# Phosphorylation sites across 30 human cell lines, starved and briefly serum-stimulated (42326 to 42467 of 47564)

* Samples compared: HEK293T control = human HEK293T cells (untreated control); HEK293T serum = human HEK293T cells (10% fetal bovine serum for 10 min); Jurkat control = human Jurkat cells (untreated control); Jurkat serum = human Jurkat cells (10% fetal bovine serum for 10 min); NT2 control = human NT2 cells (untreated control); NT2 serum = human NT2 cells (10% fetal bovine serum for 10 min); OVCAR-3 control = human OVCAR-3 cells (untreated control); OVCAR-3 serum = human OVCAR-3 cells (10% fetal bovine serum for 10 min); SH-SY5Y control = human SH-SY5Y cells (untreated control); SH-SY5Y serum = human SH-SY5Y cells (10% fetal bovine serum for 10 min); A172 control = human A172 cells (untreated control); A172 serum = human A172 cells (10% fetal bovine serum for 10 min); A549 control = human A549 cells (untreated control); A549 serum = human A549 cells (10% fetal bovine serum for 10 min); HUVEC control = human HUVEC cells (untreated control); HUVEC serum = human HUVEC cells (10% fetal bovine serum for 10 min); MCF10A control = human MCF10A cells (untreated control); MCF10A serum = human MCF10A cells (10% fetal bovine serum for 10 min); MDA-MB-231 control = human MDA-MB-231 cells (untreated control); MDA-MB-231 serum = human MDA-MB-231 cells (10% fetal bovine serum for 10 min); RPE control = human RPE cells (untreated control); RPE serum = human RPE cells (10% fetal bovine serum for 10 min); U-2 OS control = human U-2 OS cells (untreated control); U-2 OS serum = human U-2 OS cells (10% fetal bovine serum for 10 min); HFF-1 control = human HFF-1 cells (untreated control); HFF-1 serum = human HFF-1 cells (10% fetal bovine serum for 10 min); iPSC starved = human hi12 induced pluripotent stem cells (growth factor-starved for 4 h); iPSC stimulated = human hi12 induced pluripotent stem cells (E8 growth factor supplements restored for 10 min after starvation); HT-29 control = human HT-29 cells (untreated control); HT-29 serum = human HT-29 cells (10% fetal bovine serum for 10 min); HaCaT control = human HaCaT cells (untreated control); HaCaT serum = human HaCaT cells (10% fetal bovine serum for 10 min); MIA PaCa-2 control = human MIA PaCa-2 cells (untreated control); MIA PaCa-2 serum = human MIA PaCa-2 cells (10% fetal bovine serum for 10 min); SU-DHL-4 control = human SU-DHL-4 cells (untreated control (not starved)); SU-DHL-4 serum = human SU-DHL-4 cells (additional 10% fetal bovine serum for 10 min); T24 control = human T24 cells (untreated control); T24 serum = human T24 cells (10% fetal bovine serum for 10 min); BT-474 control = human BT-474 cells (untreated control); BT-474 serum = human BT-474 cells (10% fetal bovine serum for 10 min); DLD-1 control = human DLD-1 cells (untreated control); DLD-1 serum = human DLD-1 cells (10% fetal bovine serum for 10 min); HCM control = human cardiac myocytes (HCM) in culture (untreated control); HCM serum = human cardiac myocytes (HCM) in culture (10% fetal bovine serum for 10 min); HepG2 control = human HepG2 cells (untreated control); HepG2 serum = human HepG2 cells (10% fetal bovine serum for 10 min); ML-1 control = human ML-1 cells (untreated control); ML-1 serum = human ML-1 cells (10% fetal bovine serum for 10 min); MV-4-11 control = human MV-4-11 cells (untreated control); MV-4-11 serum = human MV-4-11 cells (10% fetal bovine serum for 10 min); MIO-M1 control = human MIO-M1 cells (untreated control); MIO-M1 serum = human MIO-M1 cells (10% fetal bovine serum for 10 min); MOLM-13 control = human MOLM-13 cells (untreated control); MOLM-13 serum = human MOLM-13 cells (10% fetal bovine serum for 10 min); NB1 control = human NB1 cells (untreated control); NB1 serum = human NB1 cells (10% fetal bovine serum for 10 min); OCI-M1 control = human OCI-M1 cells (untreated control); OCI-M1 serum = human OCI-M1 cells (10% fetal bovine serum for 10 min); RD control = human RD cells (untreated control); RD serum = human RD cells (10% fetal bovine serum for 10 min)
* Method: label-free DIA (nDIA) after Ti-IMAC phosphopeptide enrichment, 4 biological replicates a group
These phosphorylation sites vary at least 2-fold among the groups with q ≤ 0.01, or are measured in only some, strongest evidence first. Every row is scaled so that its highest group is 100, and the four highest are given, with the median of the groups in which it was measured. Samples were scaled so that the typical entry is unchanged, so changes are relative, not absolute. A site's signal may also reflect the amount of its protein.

* TP53BP1 S830 [Q12888] [RD control (100), RD serum (16), SH-SY5Y control (9), SH-SY5Y serum (3)]
* PHKB S827 [Q93100] [MDA-MB-231 serum (100), MDA-MB-231 control (74), HepG2 control (34), HepG2 serum (4)]
* NFIC S248 [P08651] [RPE serum (100), RPE control (4)]
* HSPD1 S225 [P10809] [RD control (100), RD serum (47), HT-29 serum (38), NT2 control (31), median of 6 (31)]
* ATG2B S381 [Q96BY7] [MDA-MB-231 serum (100), MIA PaCa-2 control (20), MDA-MB-231 control (12), MIA PaCa-2 serum (5)]
* EIF5B S171 [O60841] [T24 serum (100), T24 control (6)]
* SYNPO S478 [Q8N3V7] [U-2 OS control (100), U-2 OS serum (33), ML-1 serum (15), ML-1 control (6)]
* CEBPD S191 [P49716] [MOLM-13 control (100), MCF10A control (80), MOLM-13 serum (71), OCI-M1 serum (43), median of 6 (43)]
* HEMGN S201 [Q9BXL5] [SU-DHL-4 serum (100), SU-DHL-4 control (78), Jurkat serum (26), OCI-M1 control (22), median of 6 (22)]
* RBM17 T237 [Q96I25] [SH-SY5Y control (100), SH-SY5Y serum (92), OVCAR-3 serum (14), OVCAR-3 control (11)]
* GALK1 S230 [P51570] [SU-DHL-4 serum (100), SU-DHL-4 control (94), MOLM-13 serum (26), MOLM-13 control (24), median of 6 (24)]
* ARHGAP32 Y2023 [A7KAX9] [BT-474 control (100), DLD-1 serum (51), BT-474 serum (49), DLD-1 control (47), median of 6 (47)]
* NMD3 Y459 [Q96D46] [U-2 OS serum (100), MCF10A serum (30), MCF10A control (17), U-2 OS control (9)]
* GRIP1 Y415 [Q9Y3R0] [NT2 control (100), NT2 serum (51), HaCaT serum (13), HaCaT control (13)]
* IRX2 S445 [Q9BZI1] [iPSC starved (100), BT-474 control (95), BT-474 serum (68), iPSC stimulated (65), median of 8 (41)]
* AKR1B10 S163 [O60218] [A549 serum (100), A549 control (4)]
* CLASP2 S21 [O75122] [OVCAR-3 serum (100), OVCAR-3 control (75), MOLM-13 serum (27), MOLM-13 control (21)]
* TBC1D5 Y2 [Q92609] [MV-4-11 control (100), MV-4-11 serum (61), MOLM-13 control (27), MOLM-13 serum (15)]
* STRBP S465 [Q96SI9] [SU-DHL-4 serum (100), Jurkat serum (76), MOLM-13 control (56), NT2 control (24), median of 8 (23)]
* LRRC8B S177 [Q6P9F7] [HaCaT control (100), HEK293T serum (75), HEK293T control (51), iPSC stimulated (49), median of 6 (49)]
* NKX2-2 S199 [O95096] [A172 serum (100), A172 control (87), U-2 OS control (75), U-2 OS serum (67), median of 8 (40)]
* SMAD1 S456 [Q15797] [NB1 control (100), NB1 serum (66), HT-29 serum (60), SH-SY5Y control (25), median of 8 (25)]
* PODXL2 S144 [Q9NZ53] [MOLM-13 control (100), NB1 serum (63), MOLM-13 serum (59), NB1 control (52), median of 6 (52)]
* SAV1 S196 [Q9H4B6] [BT-474 control (100), U-2 OS serum (49), BT-474 serum (41), HUVEC serum (39), median of 8 (34)]
* HECW1 S536 [Q76N89] [MIO-M1 control (100), MIO-M1 serum (8)]
* NUP155 T1186 [O75694] [Jurkat serum (100), SH-SY5Y serum (100), NT2 serum (77), MV-4-11 serum (42), median of 14 (14)]
* NRBP1 S428 [Q9UHY1] [BT-474 serum (100), OVCAR-3 control (59), OVCAR-3 serum (55), SU-DHL-4 control (35), median of 8 (22)]
* RAB27A S18 [P51159] [MV-4-11 serum (100), MV-4-11 control (89), ML-1 control (30), ML-1 serum (29), median of 6 (29)]
* AKNA T1375 [Q7Z591] [HUVEC serum (100), ML-1 control (86), ML-1 serum (67), HaCaT control (32), median of 6 (32)]
* CD300LF T286 [Q8TDQ1] [MV-4-11 control (100), MV-4-11 serum (9)]
* PHYHIPL T117 [Q96FC7] [HepG2 serum (100), NB1 serum (87), HepG2 control (83), SH-SY5Y serum (20), median of 6 (20)]
* ADD2 S60 [P35612] [NB1 control (100), iPSC stimulated (84), NB1 serum (75), MV-4-11 serum (33), median of 16 (27)]
* HBS1L S189 [Q9Y450] [OCI-M1 serum (100), MIA PaCa-2 control (11), OCI-M1 control (10), MDA-MB-231 serum (10), median of 6 (10)]
* SHROOM2 S1116 [Q13796] [T24 control (100), U-2 OS control (27), U-2 OS serum (16), MCF10A serum (6), median of 6 (6)]
* HERC2 S2772 [O95714] [RD control (100), HCM serum (35), U-2 OS serum (28), RD serum (26), median of 12 (13)]
* MARK3 T541 [P27448] [OVCAR-3 serum (100), MDA-MB-231 control (52), OVCAR-3 control (29), MDA-MB-231 serum (17), median of 8 (15)]
* GAK S456 [O14976] [SU-DHL-4 serum (100), HUVEC serum (100), HUVEC control (80), iPSC starved (63), median of 8 (60)]
* TTC28 S1572 [Q96AY4] [SH-SY5Y control (100), SH-SY5Y serum (9)]
* CLINT1 Y159 [Q14677] [MCF10A serum (100), MOLM-13 control (15), MOLM-13 serum (15), MCF10A control (9)]
* FMNL1 S434 [O95466] [MOLM-13 serum (100), MOLM-13 control (91), RPE serum (15), RPE control (12)]
* RAB44 S339 [Q7Z6P3] [MOLM-13 serum (100), MOLM-13 control (99), MV-4-11 serum (25), MV-4-11 control (19)]
* CSTF2 T317 [P33240] [DLD-1 serum (100), SH-SY5Y control (65), NB1 control (64), BT-474 control (57), median of 18 (25)]
* RALGAPB T1302 [Q86X10] [NT2 control (100), NT2 serum (84), MV-4-11 control (24), U-2 OS serum (17), median of 6 (17)]
* ARMC5 S102 [Q96C12] [MOLM-13 serum (100), MOLM-13 control (82), SH-SY5Y control (36), RD control (35), median of 6 (35)]
* ZDHHC8 S661 [Q9ULC8] [ML-1 control (100), U-2 OS control (61), ML-1 serum (31), HCM control (20), median of 8 (13)]
* BCLAF1 S181 [Q9NYF8] [HEK293T control (100), HEK293T serum (7)]
* VRK2 Y403 [Q86Y07] [U-2 OS serum (100), U-2 OS control (6)]
* MIEF1 S70 [Q9NQG6] [MOLM-13 control (100), OCI-M1 serum (100), HepG2 serum (98), SU-DHL-4 serum (76), median of 12 (48)]
* KIF14 Y1230 [Q15058] [NB1 serum (100), MIO-M1 control (81), NB1 control (51), OVCAR-3 serum (29), median of 8 (24)]
* LENG9 S440 [Q96B70] [MOLM-13 control (100), MOLM-13 serum (91), MV-4-11 control (28), OCI-M1 serum (22), median of 6 (22)]
* MAST1 S931 [Q9Y2H9] [SH-SY5Y serum (100), SH-SY5Y control (11)]
* NES S1016 [P48681] [U-2 OS serum (100), iPSC stimulated (96), A172 serum (48), U-2 OS control (47), median of 10 (23)]
* CCDC6 T115 [Q16204] [OVCAR-3 serum (100), U-2 OS serum (86), OVCAR-3 control (80), RD control (76), median of 20 (57)]
* DDX39A Y38 [O00148] [OCI-M1 control (100), OCI-M1 serum (7)]
* ATF7 T145 [P17544] [T24 serum (100), HUVEC serum (38), T24 control (32), A172 serum (28), median of 6 (28)]
* ZNF512B S679 [Q96KM6] [OVCAR-3 control (100), OVCAR-3 serum (10)]
* TRAP1 S194 [Q12931] [HepG2 control (100), HEK293T control (92), HEK293T serum (81), MCF10A control (70), median of 18 (36)]
* THADA S1024 [Q6YHU6] [MDA-MB-231 serum (100), A549 control (72), NT2 serum (71), iPSC stimulated (71), median of 24 (49)]
* KCNB1 S614 [Q14721] [HFF-1 control (100), MIO-M1 serum (50), MIO-M1 control (30), HFF-1 serum (5)]
* TDRD3 S636 [Q9H7E2] [SU-DHL-4 control (100), U-2 OS serum (52), SU-DHL-4 serum (42), U-2 OS control (7)]
* RFX2 S719 [P48378] [MV-4-11 control (100), MV-4-11 serum (89), HaCaT serum (10), HaCaT control (9)]
* ESYT2 S555 [A0FGR8] [MIO-M1 control (100), MIO-M1 serum (61), MV-4-11 serum (35), MOLM-13 control (31), median of 8 (22)]
* AFAP1L2 Y537 [Q8N4X5] [HaCaT serum (100), A549 control (40), HaCaT control (39), A549 serum (20), median of 6 (20)]
* CDK5RAP2 S1893 [Q96SN8] [OCI-M1 control (100), OCI-M1 serum (80), Jurkat control (30), Jurkat serum (28)]
* KIAA1671 T778 [Q9BY89] [SH-SY5Y control (100), RPE serum (74), RPE control (55), SH-SY5Y serum (8)]
* RUNDC3A S346 [Q59EK9] [NB1 control (100), NB1 serum (72), SH-SY5Y control (38), SH-SY5Y serum (27)]
* GANAB S345 [Q14697] [MCF10A control (100), RPE control (74), HFF-1 control (69), MCF10A serum (51), median of 8 (49)]
* PDE4D S142 [Q08499] [A172 control (100), A172 serum (98), RD serum (23), RD control (23)]
* BRD4 S1204 [O60885] [HCM control (100), RD control (47), HCM serum (42), HT-29 control (19), median of 8 (16)]
* MFSD2A S11 [Q8NA29] [MCF10A control (100), MCF10A serum (84), iPSC starved (41), ML-1 control (39), median of 10 (27)]
* ERBIN S844 [Q96RT1] [U-2 OS serum (100), U-2 OS control (7)]
* MSL3 S362 [Q8N5Y2] [SU-DHL-4 serum (100), SU-DHL-4 control (36), MV-4-11 serum (10), MV-4-11 control (8)]
* CAPN1 T89 [P07384] [MDA-MB-231 serum (100), MDA-MB-231 control (6)]
* USP14 S74 [P54578] [HCM serum (100), HCM control (69), OCI-M1 control (21), OCI-M1 serum (21), median of 6 (21)]
* GPRC5A Y300 [Q8NFJ5] [HFF-1 control (100), HFF-1 serum (11)]
* FOSL2 S120 [P15408] [HaCaT control (100), HaCaT serum (93), MIA PaCa-2 control (56), MIA PaCa-2 serum (48), median of 8 (32)]
* DSG2 T733 [Q14126] [HaCaT control (100), HaCaT serum (96), HepG2 serum (56), HepG2 control (42), median of 6 (42)]
* ARHGEF17 S499 [Q96PE2] [HCM serum (100), HCM control (9)]
* TTLL12 Y308 [Q14166] [SU-DHL-4 control (100), SU-DHL-4 serum (66), MOLM-13 serum (34), Jurkat serum (32), median of 8 (15)]
* SP100 Y617 [P23497] [U-2 OS control (100), T24 control (84), Jurkat control (66), U-2 OS serum (57), median of 6 (57)]
* KRT80 S23 [Q6KB66] [HFF-1 serum (100), HFF-1 control (13)]
* VCPIP1 S1128 [Q96JH7] [HCM control (100), HCM serum (71), HT-29 control (35), HT-29 serum (23), median of 6 (23)]
* PLXNB3 S1631 [Q9ULL4] [RPE serum (100), RPE control (68), A172 serum (45), A172 control (7)]
* BARX1 T211 [Q9HBU1] [HEK293T control (100), NT2 serum (72), NT2 control (58), HEK293T serum (5)]
* PLXNA2 S1612 [O75051] [HUVEC serum (100), HUVEC control (93), NB1 control (22), RD control (21), median of 10 (19)]
* WRNIP1 Y534 [Q96S55] [MOLM-13 control (100), NB1 control (98), NB1 serum (81), MV-4-11 control (80), median of 10 (64)]
* MRTFB S846 [Q9ULH7] [RPE serum (100), OVCAR-3 serum (92), RPE control (24), OVCAR-3 control (5)]
* PKP4 S136 [Q99569] [MIO-M1 control (100), NB1 serum (36), MIO-M1 serum (31), NB1 control (6)]
* RAB44 S411 [Q7Z6P3] [MOLM-13 control (100), MOLM-13 serum (79), MV-4-11 control (22), MV-4-11 serum (17)]
* SVIL S826 [O95425] [HCM serum (100), HCM control (9)]
* PATZ1 S8 [Q9HBE1] [SH-SY5Y serum (100), MV-4-11 control (18), U-2 OS control (17), SH-SY5Y control (16), median of 6 (16)]
* DIAPH1 Y1121 [O60610] [OCI-M1 serum (100), OCI-M1 control (38), MOLM-13 control (15), MOLM-13 serum (6)]
* ORC2 S248 [Q13416] [iPSC stimulated (100), iPSC starved (4)]
* ADA Y348 [P00813] [Jurkat serum (100), Jurkat control (82), MV-4-11 control (10), MV-4-11 serum (10)]
* BLTP3B S1024 [A0JNW5] [MV-4-11 serum (100), MV-4-11 control (43), MIA PaCa-2 control (25), MIA PaCa-2 serum (6)]
* CREB3L1 Y88 [Q96BA8] [RPE control (100), RPE serum (8)]
* PMS1 S507 [P54277] [Jurkat control (100), NT2 control (95), NT2 serum (90), iPSC starved (54), median of 8 (47)]
* PLXNA3 S1600 [P51805] [HFF-1 serum (100), HFF-1 control (99), MIO-M1 serum (62), ML-1 control (54), median of 6 (54)]
* HOOK3 T508 [Q86VS8] [A549 control (100), A549 serum (58), HFF-1 control (13), HFF-1 serum (11)]
* KIF1C T1010 [O43896] [iPSC starved (100), iPSC stimulated (86), MIO-M1 control (57), HaCaT control (44), median of 12 (32)]
* SLC4A2 T257 [P04920] [Jurkat serum (100), Jurkat control (53), SU-DHL-4 serum (32), MOLM-13 control (26), median of 6 (26)]
* LRIG1 Y1029 [Q96JA1] [HUVEC control (100), HT-29 serum (100), RPE serum (99), MDA-MB-231 control (76), median of 10 (64)]
* PHLDB2 Y59 [Q86SQ0] [RD control (100), RD serum (84), MIO-M1 control (19), MIO-M1 serum (15)]
* PIEZO2 S1868 [Q9H5I5] [HepG2 control (100), HepG2 serum (92), HCM control (66), MIO-M1 control (64), median of 6 (64)]
* ELAVL1 S41 [Q15717] [MOLM-13 control (100), MOLM-13 serum (99), MV-4-11 serum (38), OCI-M1 control (27), median of 6 (27)]
* MAGEA11 S208 [P43364] [U-2 OS serum (100), U-2 OS control (80), RD serum (30), RD control (20)]
* MGA S2469 [Q8IWI9] [HepG2 serum (100), HepG2 control (56), OCI-M1 control (26), Jurkat control (18), median of 6 (18)]
* LRRN2 T417 [O75325] [ML-1 control (100), NT2 serum (90), HCM control (50), NT2 control (46), median of 8 (10)]
* SRRM2 S421 [Q9UQ35] [SU-DHL-4 control (100), SU-DHL-4 serum (5)]
* MAP7D3 Y256 [Q8IWC1] [MDA-MB-231 control (100), MDA-MB-231 serum (36), NB1 serum (21), MOLM-13 control (18), median of 8 (15)]
* MAPK8IP2 S364 [Q13387] [NB1 control (100), NB1 serum (97), SH-SY5Y serum (36), SH-SY5Y control (27)]
* ACBD5 S262 [Q5T8D3] [DLD-1 serum (100), BT-474 serum (49), A172 control (27), A172 serum (25), median of 8 (25)]
* LDHAL6B Y194 [Q9BYZ2] [SU-DHL-4 control (100), SU-DHL-4 serum (96), OCI-M1 control (28), OCI-M1 serum (11)]
* ARHGEF4 S109 [Q9NR80] [MCF10A serum (100), HaCaT control (10), HaCaT serum (7), MCF10A control (5)]
* TP53I3 S264 [Q53FA7] [RD control (100), RD serum (80), HCM control (27), HCM serum (15), median of 6 (15)]
* N4BP3 S221 [O15049] [NT2 control (100), iPSC starved (62), NB1 serum (55), iPSC stimulated (48), median of 10 (20)]
* HIVEP2 Y162 [P31629] [MIO-M1 serum (100), HUVEC control (59), A172 control (29), MIA PaCa-2 control (28), median of 10 (19)]
* LONRF2 S2 [Q1L5Z9] [OVCAR-3 control (100), OVCAR-3 serum (81), Jurkat serum (28), Jurkat control (22), median of 6 (22)]
* EPHB3 S788 [P54753] [MCF10A control (100), BT-474 serum (95), U-2 OS control (41), U-2 OS serum (25), median of 6 (25)]
* OFD1 S620 [O75665] [OCI-M1 serum (100), OCI-M1 control (95), iPSC stimulated (55), U-2 OS control (29), median of 6 (29)]
* PHF1 S25 [O43189] [SH-SY5Y serum (100), SH-SY5Y control (5)]
* ADD2 S535 [P35612] [NT2 serum (100), A172 control (87), NT2 control (84), NB1 control (80), median of 8 (47)]
* RILPL1 S379 [Q5EBL4] [HCM control (100), HCM serum (46), MIO-M1 serum (30), MIO-M1 control (21), median of 6 (21)]
* PROX1 S340 [Q92786] [SH-SY5Y control (100), SH-SY5Y serum (88), HepG2 control (23), HepG2 serum (15)]
* ATXN2 S523 [Q99700] [BT-474 serum (100), BT-474 control (8)]
* PPP1R37 S603 [O75864] [A549 serum (100), A172 control (75), A549 control (71), HCM serum (24), median of 6 (24)]
* MTMR4 S629 [Q9NYA4] [Jurkat serum (100), NB1 control (66), BT-474 serum (54), OVCAR-3 control (48), median of 16 (20)]
* VAV3 S387 [Q9UKW4] [Jurkat serum (100), Jurkat control (35), SU-DHL-4 serum (14), SU-DHL-4 control (13)]
* MKI67 S2814 [P46013] [SU-DHL-4 serum (100), MIA PaCa-2 serum (51), T24 control (12), SU-DHL-4 control (8), median of 6 (8)]
* MUS81 S115 [Q96NY9] [HEK293T serum (100), OCI-M1 serum (86), MOLM-13 serum (80), DLD-1 serum (47), median of 8 (30)]
* CEP164 S1317 [Q9UPV0] [RPE control (100), SH-SY5Y serum (14), RPE serum (11), SH-SY5Y control (10), median of 6 (10)]
* AAAS T51 [Q9NRG9] [RD serum (100), RD control (97), NT2 control (64), NT2 serum (60), median of 8 (53)]
* CLEC16A S863 [Q2KHT3] [HaCaT serum (100), HaCaT control (92), SU-DHL-4 control (45), MIA PaCa-2 serum (26), median of 6 (26)]
* PKN1 T514 [Q16512] [MV-4-11 control (100), MV-4-11 serum (21), MOLM-13 control (19), MOLM-13 serum (8)]
* RPL11 S140 [P62913] [OCI-M1 serum (100), ML-1 serum (90), ML-1 control (58), OCI-M1 control (47), median of 8 (43)]
* IFNAR2 Y411 [P48551] [SU-DHL-4 serum (100), SU-DHL-4 control (24), HUVEC control (6), HUVEC serum (5)]
* ZBTB34 S480 [Q8NCN2] [SH-SY5Y serum (100), SH-SY5Y control (41), MOLM-13 serum (17), MOLM-13 control (9)]
* ARHGAP18 Y15 [Q8N392] [HUVEC serum (100), U-2 OS control (38), HUVEC control (18), MDA-MB-231 control (9), median of 6 (9)]
* RIPOR1 S171 [Q6ZS17] [T24 serum (100), T24 control (14), RPE control (14), RPE serum (7)]
* FNBP1L S287 [Q5T0N5] [OCI-M1 serum (100), OCI-M1 control (9)]
* DAGLB Y573 [Q8NCG7] [U-2 OS control (100), OCI-M1 control (67), DLD-1 serum (57), DLD-1 control (57), median of 8 (40)]
* SORBS2 S294 [O94875] [ML-1 serum (100), ML-1 control (96), HCM control (15), HCM serum (15)]